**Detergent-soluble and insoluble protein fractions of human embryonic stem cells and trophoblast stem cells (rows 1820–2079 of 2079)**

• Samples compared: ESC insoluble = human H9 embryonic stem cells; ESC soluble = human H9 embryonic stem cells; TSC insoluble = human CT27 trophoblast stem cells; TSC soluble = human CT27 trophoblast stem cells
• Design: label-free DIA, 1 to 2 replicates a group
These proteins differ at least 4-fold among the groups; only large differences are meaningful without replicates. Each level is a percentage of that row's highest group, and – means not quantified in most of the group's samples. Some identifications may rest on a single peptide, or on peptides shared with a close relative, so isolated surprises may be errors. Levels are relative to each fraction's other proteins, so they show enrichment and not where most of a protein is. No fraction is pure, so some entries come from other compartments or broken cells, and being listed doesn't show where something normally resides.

| symbol | protein name | ESC insoluble | ESC soluble | TSC insoluble | TSC soluble |
| --- | --- | --- | --- | --- | --- |
| PTPN13 | Tyrosine-protein phosphatase non-receptor type 13 | 100 | 29 | 33 | 6 |
| MBNL1 | Muscleblind-like protein 1 | – | – | 100 | 13 |
| DYNC1LI1 | Cytoplasmic dynein 1 light intermediate chain 1 | 89 | 100 | 16 | 77 |
| CSNK1E | Casein kinase I isoform epsilon | 100 | 37 | 75 | 11 |
| USP36 | Ubiquitin carboxyl-terminal hydrolase 36 | 91 | 15 | 100 | 12 |
| ABCB6 | ATP-binding cassette sub-family B member 6 | – | 19 | – | 100 |
| MAD2L1 | Mitotic spindle assembly checkpoint protein MAD2A | – | 100 | – | 18 |
| ATP2B2 | Plasma membrane calcium-transporting ATPase 2 | – | 15 | – | 100 |
| PALS2 | Protein PALS2 | 60 | 100 | 18 | 60 |
| NHSL3 | NHS-like protein 3 | 13 | 12 | 100 | 65 |
| EIF4E2 | Eukaryotic translation initiation factor 4E type 2 | 100 | 37 | 30 | 25 |
| ARAP1 | Arf-GAP with Rho-GAP domain, ANK repeat and PH domain-containing protein 1 | 100 | 78 | – | 20 |
| TMEM115 | Transmembrane protein 115 | 17 | 44 | 23 | 100 |
| ICMT | Protein-S-isoprenylcysteine O-methyltransferase | 10 | 44 | – | 100 |
| UCK2 | Uridine-cytidine kinase 2 | 100 | 60 | 11 | 16 |
| FXN | Frataxin, mitochondrial | 15 | 77 | 26 | 100 |
| ISOC1 | Isochorismatase domain-containing protein 1 | 15 | 96 | 40 | 100 |
| RRAS | Ras-related protein R-Ras | – | 22 | 100 | 60 |
| GPRC5C | G-protein coupled receptor family C group 5 member C | 19 | 26 | 98 | 100 |
| OSBP | Oxysterol-binding protein 1 | 45 | 100 | 13 | 96 |
| HSD17B7 | 3-keto-steroid reductase/17-beta-hydroxysteroid dehydrogenase 7 | 19 | 81 | 62 | 100 |
| USP6NL | USP6 N-terminal-like protein | 23 | 4 | 100 | 22 |
| AHCYL1 | S-adenosylhomocysteine hydrolase-like protein 1 | 37 | 100 | 19 | 78 |
| KIF11 | Kinesin-like protein KIF11 | 80 | 100 | – | 17 |
| VTI1B | Vesicle transport through interaction with t-SNAREs homolog 1B | 5 | 49 | 10 | 100 |
| PLCB3 | 1-phosphatidylinositol 4,5-bisphosphate phosphodiesterase beta-3 | 100 | 83 | 56 | 25 |
| ZNF740 | Zinc finger protein 740 | 100 | – | 19 | – |
| PMM2 | Phosphomannomutase 2 | 19 | 51 | – | 100 |
| DLG1 | Disks large homolog 1 | 8 | 28 | 57 | 100 |
| ERLEC1 | Endoplasmic reticulum lectin 1 | 21 | 24 | 32 | 100 |
| MRPL55 | Large ribosomal subunit protein mL55 | 20 | 28 | 53 | 100 |
| PARP2 | Poly [ADP-ribose] polymerase 2 | 100 | 3 | 29 | 10 |
| ZNF644 | Zinc finger protein 644 | 100 | 6 | 20 | – |
| MIS18A | Protein Mis18-alpha | 100 | 37 | 24 | 36 |
| CLPTM1L | Lipid scramblase CLPTM1L | 40 | 100 | 20 | 46 |
| MTX3 | Metaxin-3 | 31 | 15 | 100 | 19 |
| GPD2 | Glycerol-3-phosphate dehydrogenase, mitochondrial | 32 | 100 | 11 | 47 |
| HMGN3 | High mobility group nucleosome-binding domain-containing protein 3 | 38 | – | 100 | 16 |
| ATF1 | Cyclic AMP-dependent transcription factor ATF-1 | 100 | – | 93 | 2 |
| ISCU | Iron-sulfur cluster assembly enzyme ISCU | 17 | 32 | 34 | 100 |
| UACA | Uveal autoantigen with coiled-coil domains and ankyrin repeats | 21 | 10 | 100 | 41 |
| SNAPIN | SNARE-associated protein Snapin | 40 | 60 | 14 | 100 |
| RAB23 | Ras-related protein Rab-23 | 10 | 53 | – | 100 |
| MTFR1L | Mitochondrial fission regulator 1-like | 58 | 12 | 100 | 70 |
| PRR3 | Proline-rich protein 3 | 24 | 3 | 100 | 5 |
| MUL1 | Mitochondrial ubiquitin ligase activator of NFKB 1 | 40 | 17 | 100 | 22 |
| RDH14 | Retinol dehydrogenase 14 | 21 | 66 | 16 | 100 |
| DAAM1 | Disheveled-associated activator of morphogenesis 1 | 17 | 14 | 71 | 100 |
| DHODH | Dihydroorotate dehydrogenase (quinone), mitochondrial | 23 | 51 | 22 | 100 |
| CAPN2 | Calpain-2 catalytic subunit | 17 | 22 | 48 | 100 |
| DNAJC17 | DnaJ homolog subfamily C member 17 | 94 | 30 | 100 | 13 |
| MYL6B | Myosin light chain 6B | 100 | 22 | 47 | 4 |
| ARL2 | ADP-ribosylation factor-like protein 2 | 18 | 100 | – | 37 |
| IMPA1 | Inositol monophosphatase 1 | 32 | 100 | 11 | 23 |
| SRPK2 | SRSF protein kinase 2 | 85 | 21 | 100 | 28 |
| ZNF787 | Zinc finger protein 787 | 100 | 21 | 68 | 12 |
| PHF8 | Histone lysine demethylase PHF8 | 100 | 14 | 37 | – |
| GTPBP3 | 5-taurinomethyluridine-[tRNA] synthase subunit GTPB3, mitochondrial | 100 | 49 | 9 | 97 |
| WBP4 | WW domain-binding protein 4 | 36 | – | 100 | 22 |
| NIT2 | Omega-amidase NIT2 | 28 | 62 | 25 | 100 |
| RHEB | GTP-binding protein Rheb | 19 | 100 | – | 53 |
| STX18 | Syntaxin-18 | 21 | 59 | 13 | 100 |
| CCNB1 | G2/mitotic-specific cyclin-B1 | 77 | 100 | 23 | 23 |
| MAN1A2 | Mannosyl-oligosaccharide 1,2-alpha-mannosidase IB | 13 | 20 | 42 | 100 |
| PAFAH1B1 | Platelet-activating factor acetylhydrolase IB subunit beta | 20 | 100 | – | 60 |
| PEA15 | Astrocytic phosphoprotein PEA-15 | 21 | 100 | – | 62 |
| MVK | Mevalonate kinase | 29 | 19 | 100 | 13 |
| TRIM26 | Tripartite motif-containing protein 26 | 100 | 15 | 32 | 3 |
| PI4KA | Phosphatidylinositol 4-kinase alpha | 11 | 16 | 19 | 100 |
| UNC13B | Protein unc-13 homolog B | 7 | 5 | 100 | 3 |
| BLVRA | Biliverdin reductase A | 6 | 100 | – | – |
| JADE3 | Protein Jade-3 | 100 | 21 | 66 | 10 |
| ZNF483 | Zinc finger protein 483 | 100 | 68 | – | 9 |
| SPEN | Msx2-interacting protein | 100 | 15 | 87 | 29 |
| ITPRIPL2 | Inositol 1,4,5-trisphosphate receptor-interacting protein-like 2 | 58 | 24 | 100 | 44 |
| THUMPD1 | THUMP domain-containing protein 1 | 22 | 100 | 8 | 36 |
| SALL3 | Sal-like protein 3 | 100 | 7 | – | – |
| TAF3 | Transcription initiation factor TFIID subunit 3 | 34 | 5 | 100 | 17 |
| ATP6V1H | V-type proton ATPase subunit H | 22 | 95 | 96 | 100 |
| TOP3A | DNA topoisomerase 3-alpha | 100 | 24 | 67 | 44 |
| CHEK1 | Serine/threonine-protein kinase Chk1 | 100 | 77 | – | 7 |
| REEP6 | Receptor expression-enhancing protein 6 | 11 | 51 | 11 | 100 |
| INO80C | INO80 complex subunit C | 49 | 6 | 100 | 5 |
| TCEAL4 | Transcription elongation factor A protein-like 4 | 100 | 80 | 23 | 25 |
| TYMS | Thymidylate synthase | 91 | 100 | 21 | 43 |
| SMC6 | Structural maintenance of chromosomes protein 6 | 100 | 9 | 83 | 14 |
| SEL1L | Protein sel-1 homolog 1 | 25 | 39 | 71 | 100 |
| KCTD12 | BTB/POZ domain-containing protein KCTD12 | – | 14 | 54 | 100 |
| LRCH4 | Leucine-rich repeat and calponin homology domain-containing protein 4 | 39 | 17 | 100 | 80 |
| COL26A1 | Collagen alpha-1(XXVI) chain | 100 | 16 | – | – |
| EFNB1 | Ephrin-B1 | – | 18 | 36 | 100 |
| PTK2 | Focal adhesion kinase 1 | 14 | 100 | 5 | 56 |
| DCUN1D5 | DCN1-like protein 5 | 47 | 100 | – | 16 |
| CSNK1A1 | Casein kinase I isoform alpha | 41 | 68 | 100 | 22 |
| ASS1 | Argininosuccinate synthase | 45 | 100 | – | 10 |
| CCNA2 | Cyclin-A2 | 100 | 43 | – | 20 |
| STON2 | Stonin-2 | 15 | 15 | 100 | 15 |
| Q6ZSR9 | Uncharacterized protein FLJ45252 | 18 | 25 | 100 | 83 |
| APLP2 | Amyloid beta precursor like protein 2 | 53 | 52 | 21 | 100 |
| CNOT2 | CCR4-NOT transcription complex subunit 2 | 34 | 50 | 19 | 100 |
| NDUFAF3 | NADH dehydrogenase [ubiquinone] 1 alpha subcomplex assembly factor 3 | 22 | 87 | 33 | 100 |
| IRF2BPL | Probable E3 ubiquitin-protein ligase IRF2BPL | 100 | 82 | 20 | 45 |
| ASH1L | Histone-lysine N-methyltransferase ASH1L | 54 | 19 | 100 | 16 |
| NAV1 | Neuron navigator 1 | 100 | 49 | – | 20 |
| CWC25 | Pre-mRNA-splicing factor CWC25 homolog | 77 | 6 | 100 | 10 |
| RANBP3 | Ran-binding protein 3 | 20 | 100 | 9 | 43 |
| HOOK3 | Protein Hook homolog 3 | 14 | 11 | 31 | 100 |
| NR6A1 | Nuclear receptor subfamily 6 group A member 1 | 68 | 18 | 100 | 34 |
| NAE1 | NEDD8-activating enzyme E1 regulatory subunit | 85 | 100 | 14 | 26 |
| PGP | Glycerol-3-phosphate phosphatase | 27 | 100 | 17 | 50 |
| PAXX | Protein PAXX | 100 | 17 | 29 | 31 |
| FOXK2 | Forkhead box protein K2 | 99 | 15 | 100 | 43 |
| RBMS2 | RNA-binding motif, single-stranded-interacting protein 2 | 23 | 12 | 100 | 19 |
| COMT | Catechol O-methyltransferase | 12 | 33 | – | 100 |
| SGMS1 | Phosphatidylcholine:ceramide cholinephosphotransferase 1 | – | – | 24 | 100 |
| RHPN2 | Rhophilin-2 | 15 | 20 | 53 | 100 |
| KMT2A | Histone-lysine N-methyltransferase 2A | 96 | 19 | 100 | 28 |
| GATB | Glutamyl-tRNA(Gln) amidotransferase subunit B, mitochondrial | 7 | 46 | – | 100 |
| PPIL2 | RING-type E3 ubiquitin-protein ligase PPIL2 | 100 | 25 | 65 | 15 |
| HLA-B | HLA class I histocompatibility antigen, B alpha chain | 10 | 30 | – | 100 |
| PROM1 | Prominin-1 | 19 | 100 | – | 52 |
| CARD19 | Caspase recruitment domain-containing protein 19 | 25 | 17 | 100 | 16 |
| RFX1 | MHC class II regulatory factor RFX1 | 62 | – | 100 | 11 |
| TRMT1 | tRNA (guanine(26)-N(2))-dimethyltransferase | 79 | 100 | 15 | 33 |
| PPP4C | Serine/threonine-protein phosphatase 4 catalytic subunit | 17 | 100 | – | 72 |
| PPID | Peptidyl-prolyl cis-trans isomerase D | 100 | 58 | 5 | 81 |
| PSPH | Phosphoserine phosphatase | 12 | 100 | – | 17 |
| EPB41L3 | Band 4.1-like protein 3 | 26 | 22 | 37 | 100 |
| FNDC3B | Fibronectin type III domain-containing protein 3B | – | 18 | 54 | 100 |
| RAB33B | Ras-related protein Rab-33B | 23 | 31 | – | 100 |
| LAMC2 | Laminin subunit gamma-2 | 17 | – | 100 | 99 |
| MPP7 | MAGUK p55 subfamily member 7 | – | 9 | 96 | 100 |
| PIGG | GPI ethanolamine phosphate transferase 2, catalytic subunit | – | 23 | 100 | 75 |
| NSD2 | Histone-lysine N-methyltransferase NSD2 | 100 | 12 | 68 | 15 |
| ADRM1 | Proteasomal ubiquitin receptor ADRM1 | 33 | 41 | 18 | 100 |
| NUBP2 | Cytosolic Fe-S cluster assembly factor NUBP2 | 100 | 36 | 41 | 23 |
| HSPA4L | Heat shock 70 kDa protein 4L | 25 | 18 | 61 | 100 |
| GBF1 | Golgi-specific brefeldin A-resistance guanine nucleotide exchange factor 1 | 25 | 63 | 18 | 100 |
| GTF2A1 | Transcription initiation factor IIA subunit 1 | 22 | 97 | 33 | 100 |
| SELENOM | Selenoprotein M | – | 23 | – | 100 |
| ZNF93 | Zinc finger protein 93 | 100 | 23 | 28 | – |
| DIAPH1 | Protein diaphanous homolog 1 | 54 | 100 | 8 | 78 |
| MID1IP1 | Mid1-interacting protein 1 | 63 | 100 | – | 16 |
| PEX11B | Peroxisomal membrane protein 11B | – | 13 | – | 100 |
| IVNS1ABP | Influenza virus NS1A-binding protein | 13 | 100 | – | 43 |
| UBE2A | Ubiquitin-conjugating enzyme E2 A | 13 | 86 | 12 | 100 |
| YEATS4 | YEATS domain-containing protein 4 | 100 | 29 | 70 | 10 |
| STIM1 | Stromal interaction molecule 1 | – | 17 | 31 | 100 |
| RBM15B | Putative RNA-binding protein 15B | 100 | 23 | 91 | 21 |
| KCMF1 | E3 ubiquitin-protein ligase KCMF1 | 100 | 25 | 32 | 10 |
| MIA2 | Melanoma inhibitory activity protein 2 | 52 | 42 | 24 | 100 |
| SDC2 | Syndecan-2 | 100 | 21 | – | – |
| PDLIM3 | PDZ and LIM domain protein 3 | 25 | 18 | 100 | 69 |
| QTRT2 | Queuine tRNA-ribosyltransferase accessory subunit 2 | 35 | 100 | – | 25 |
| ITGAV | Integrin alpha-V | – | 42 | 15 | 100 |
| CDS1 | Phosphatidate cytidylyltransferase 1 | – | 8 | – | 100 |
| NUDCD1 | NudC domain-containing protein 1 | 14 | 100 | – | 31 |
| NDUFS5 | NADH dehydrogenase [ubiquinone] iron-sulfur protein 5 | 23 | 73 | 79 | 100 |
| TWF1 | Twinfilin-1 | 19 | 28 | 69 | 100 |
| UPF3B | Regulator of nonsense transcripts 3B | 100 | 54 | 20 | 14 |
| TIMM17B | Mitochondrial import inner membrane translocase subunit Tim17-B | – | 100 | 19 | 61 |
| PROCR | Endothelial protein C receptor | 7 | 61 | – | 100 |
| CDCP1 | CUB domain-containing protein 1 | – | 7 | 52 | 100 |
| EIF4G3 | Eukaryotic translation initiation factor 4 gamma 3 | 64 | 100 | 23 | 38 |
| NCOA4 | Nuclear receptor coactivator 4 | 60 | 16 | 100 | 7 |
| VWA8 | von Willebrand factor A domain-containing protein 8 | 21 | 45 | 43 | 100 |
| NR2F2 | COUP transcription factor 2 | – | – | 100 | 21 |
| TASOR2 | Protein TASOR 2 | 77 | 19 | 100 | 39 |
| COL4A1 | Collagen alpha-1(IV) chain | 75 | 12 | 100 | 10 |
| ABHD10 | Palmitoyl-protein thioesterase ABHD10, mitochondrial | 11 | 58 | 59 | 100 |
| FECH | Ferrochelatase, mitochondrial | 12 | 47 | 16 | 100 |
| MYO3B | Myosin-IIIb | 32 | 42 | 100 | 12 |
| FBXO28 | F-box only protein 28 | 30 | 18 | 100 | 31 |
| ZNF268 | Zinc finger protein 268 | 100 | 13 | – | – |
| CDYL | Chromodomain Y-like protein | 31 | 17 | 100 | 53 |
| TSR2 | Pre-rRNA-processing protein TSR2 homolog | 100 | 83 | – | 19 |
| TRIP11 | Thyroid receptor-interacting protein 11 | 17 | 23 | 12 | 100 |
| CALCOCO2 | Calcium-binding and coiled-coil domain-containing protein 2 | 10 | 18 | 100 | 67 |
| RNF40 | E3 ubiquitin-protein ligase BRE1B | 46 | 48 | 4 | 100 |
| SLC20A2 | Sodium-dependent phosphate transporter 2 | – | 12 | 45 | 100 |
| RMND1 | Required for meiotic nuclear division protein 1 homolog | 11 | 20 | 84 | 100 |
| C19orf53 | Leydig cell tumor 10 kDa protein homolog | 100 | 18 | 64 | – |
| STRN4 | Striatin-4 | 100 | 98 | 22 | 60 |
| PKP4 | Plakophilin-4 | 71 | 21 | 100 | 14 |
| SCAF1 | Splicing factor, arginine/serine-rich 19 | 100 | 21 | 89 | 24 |
| ETFDH | Electron transfer flavoprotein-ubiquinone oxidoreductase, mitochondrial | 19 | 25 | – | 100 |
| TRNT1 | CCA tRNA nucleotidyltransferase 1, mitochondrial | 12 | 75 | 8 | 100 |
| FBXW11 | F-box/WD repeat-containing protein 11 | 100 | 19 | 59 | – |
| LSM1 | U6 snRNA-associated Sm-like protein LSm1 | 9 | 100 | – | 23 |
| LRBA | Lipopolysaccharide-responsive and beige-like anchor protein | 50 | 100 | 4 | 74 |
| SH2D4A | SH2 domain-containing protein 4A | – | 5 | 100 | 92 |
| ZNF830 | Zinc finger protein 830 | 64 | 11 | 100 | 19 |
| GPAT4 | Glycerol-3-phosphate acyltransferase 4 | 15 | 37 | 14 | 100 |
| PSRC1 | Proline/serine-rich coiled-coil protein 1 | 100 | 51 | 11 | 13 |
| ABCB10 | ATP-binding cassette sub-family B member 10, mitochondrial | – | 8 | 5 | 100 |
| MYH14 | Myosin-14 | 69 | 26 | 100 | 25 |
| PHLDB2 | Pleckstrin homology-like domain family B member 2 | 38 | 14 | 100 | 68 |
| SEMA4C | Semaphorin-4C | 14 | 100 | 16 | 70 |
| CAMLG | Guided entry of tail-anchored proteins factor CAMLG | 30 | 8 | – | 100 |
| HACL1 | 2-hydroxyacyl-CoA lyase 1 | 58 | 100 | 23 | 43 |
| SNRNP27 | U4/U6.U5 small nuclear ribonucleoprotein 27 kDa protein | – | 19 | 33 | 100 |
| MAL2 | Protein MAL2 | 21 | 93 | 53 | 100 |
| NRDC | Nardilysin | 21 | 100 | – | 47 |
| QDPR | Dihydropteridine reductase | 60 | 100 | 8 | 76 |
| ABT1 | Activator of basal transcription 1 | 83 | 23 | 100 | 13 |
| GLI2 | Zinc finger protein GLI2 | 100 | 3 | – | – |
| SDHAF3 | Succinate dehydrogenase assembly factor 3, mitochondrial | 10 | 21 | 31 | 100 |
| RETREG2 | Reticulophagy regulator 2 | – | 17 | – | 100 |
| TSPAN14 | Tetraspanin-14 | – | 16 | – | 100 |
| HMG20B | SWI/SNF-related matrix-associated actin-dependent regulator of chromatin subfamily E member 1-related | 95 | 15 | 100 | 19 |
| SRCAP | Helicase SRCAP | 57 | 15 | 100 | 41 |
| SENP7 | Sentrin-specific protease 7 | 33 | – | 100 | 4 |
| RIPOR2 | Rho family-interacting cell polarization regulator 2 | 17 | 100 | 8 | 26 |
| TWNK | Twinkle mtDNA helicase | 100 | 31 | 89 | 10 |
| BOD1 | Biorientation of chromosomes in cell division protein 1 | 36 | 100 | – | 17 |
| RBM45 | RNA-binding protein 45 | 54 | 19 | 100 | 30 |
| IRGQ | Immunity-related GTPase family Q protein | 60 | 100 | 23 | 73 |
| THADA | tRNA (32-2'-O)-methyltransferase regulator THADA | 35 | 100 | – | 10 |
| SPAG7 | Sperm-associated antigen 7 | 58 | 100 | 22 | 23 |
| EP400 | E1A-binding protein p400 | 100 | 22 | 51 | 24 |
| CFDP1 | Craniofacial development protein 1 | 48 | 100 | 18 | 62 |
| STK10 | Serine/threonine-protein kinase 10 | 13 | 12 | 100 | 74 |
| PSME2 | Proteasome activator complex subunit 2 | 33 | 100 | – | 9 |
| BCORL1 | BCL-6 corepressor-like protein 1 | 16 | – | 100 | 24 |
| OXSR1 | Serine/threonine-protein kinase OSR1 | 27 | 100 | 10 | 68 |
| KMT2B | Histone-lysine N-methyltransferase 2B | 100 | 8 | 56 | 23 |
| GSE1 | Genetic suppressor element 1 | 24 | 40 | 74 | 100 |
| TGIF1 | Homeobox protein TGIF1 | 100 | 3 | – | – |
| RAB11FIP4 | Rab11 family-interacting protein 4 | – | 12 | 67 | 100 |
| DCAF1 | DDB1- and CUL4-associated factor 1 | – | 100 | – | 12 |
| FANCD2 | Fanconi anemia group D2 protein | 87 | 100 | 23 | 42 |
| PALS1 | Protein PALS1 | 12 | 61 | 35 | 100 |
| BOD1L1 | Biorientation of chromosomes in cell division protein 1-like 1 | 23 | 55 | 57 | 100 |
| GPAA1 | GPI-anchor transamidase component GPAA1 | 33 | 100 | 22 | 80 |
| ADPRS | ADP-ribosylhydrolase ARH3 | 9 | 45 | 12 | 100 |
| MED1 | Mediator of RNA polymerase II transcription subunit 1 | 17 | 22 | 23 | 100 |
| CCDC77 | Coiled-coil domain-containing protein 77 | 100 | 22 | – | – |
| TMEM11 | Transmembrane protein 11, mitochondrial | 15 | 100 | 24 | 96 |
| EPN3 | Epsin-3 | – | – | 100 | 18 |
| TAF1 | Transcription initiation factor TFIID subunit 1 | 58 | 18 | 100 | 37 |
| TXNRD2 | Thioredoxin reductase 2, mitochondrial | 10 | 4 | 44 | 100 |
| RPS6KA4 | Ribosomal protein S6 kinase alpha-4 | 15 | 9 | 79 | 100 |
| IQCB1 | IQ calmodulin-binding motif-containing protein 1 | 27 | 21 | – | 100 |
| CLASRP | CLK4-associating serine/arginine rich protein | 53 | 5 | 100 | 19 |
| PLCG1 | 1-phosphatidylinositol 4,5-bisphosphate phosphodiesterase gamma-1 | 100 | 83 | – | 21 |
| TMF1 | TATA element modulatory factor | – | 26 | 11 | 100 |
| THOP1 | Thimet oligopeptidase | 15 | 100 | – | 58 |
| AFF1 | AF4/FMR2 family member 1 | 100 | 13 | 76 | 10 |
| ARHGAP10 | Rho GTPase-activating protein 10 | 11 | – | 100 | 24 |
| FAM133B/FAM133A | Protein FAM133B | 100 | 27 | – | 12 |
| MTFP1 | Mitochondrial fission process protein 1 | 20 | 100 | 50 | 88 |
| TMEM41B | Transmembrane protein 41B | 10 | 30 | 33 | 100 |
| PSEN1 | Presenilin-1 | 21 | 62 | 41 | 100 |
| TMBIM6 | Bax inhibitor 1 | 19 | 70 | 65 | 100 |
| NIBAN2 | Protein Niban 2 | 23 | 45 | 79 | 100 |
| CNPY4 | Protein canopy homolog 4 | 24 | 64 | 31 | 100 |
| ZDHHC5 | Palmitoyltransferase ZDHHC5 | 10 | 17 | 93 | 100 |
| ARHGAP21 | Rho GTPase-activating protein 21 | 17 | 7 | 100 | 31 |
| AFAP1 | Actin filament-associated protein 1 | – | 24 | 71 | 100 |
| ACTR5 | Actin-related protein 5 | 62 | 23 | 100 | 18 |